Polar metabolites across histological subtypes of resected human non-small cell lung tumours

Fresh-frozen tumour pieces were taken from untreated patients with early-stage lung cancer during surgery. Polar metabolites were extracted and measured by HILIC LC-MS. The tumours were grouped by histology: adenocarcinoma, squamous cell carcinoma, large cell carcinoma and large cell neuroendocrine carcinoma (LCNEC), a high-grade tumour with neuroendocrine features.

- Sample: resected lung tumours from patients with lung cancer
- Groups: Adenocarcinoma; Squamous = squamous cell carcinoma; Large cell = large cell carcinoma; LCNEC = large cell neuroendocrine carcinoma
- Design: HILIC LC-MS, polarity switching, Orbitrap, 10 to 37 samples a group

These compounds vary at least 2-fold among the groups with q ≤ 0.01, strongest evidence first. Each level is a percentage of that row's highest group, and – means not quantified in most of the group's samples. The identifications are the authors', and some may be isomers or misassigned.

N-Acetylaspartylglutamic acid: Adenocarcinoma = 19, Squamous = 6, Large cell = 9, LCNEC = 100; Guanine: Adenocarcinoma = 89, Squamous = 25, Large cell = 57, LCNEC = 100; N-Acetylneuraminic acid: Adenocarcinoma = 100, Squamous = 40, Large cell = 77, LCNEC = 58; Phosphocholine: Adenocarcinoma = 100, Squamous = 50, Large cell = 45, LCNEC = 100; GABA: Adenocarcinoma = 48, Squamous = 38, Large cell = 50, LCNEC = 100; Ornithine: Adenocarcinoma = 40, Squamous = 62, Large cell = 66, LCNEC = 100; Pentose phosphate: Adenocarcinoma = 85, Squamous = 59, Large cell = 36, LCNEC = 100.

N-acetylaspartylglutamate and GABA, both typical of neural and neuroendocrine tissue, are highest in LCNEC, which fits that subtype's neuroendocrine differentiation. Phosphocholine, a product of choline kinase, is about half as high in squamous and large cell tumours as in adenocarcinoma and LCNEC. Resected tumour pieces also contain stroma, immune cells and blood, and levels vary considerably between patients within each subtype.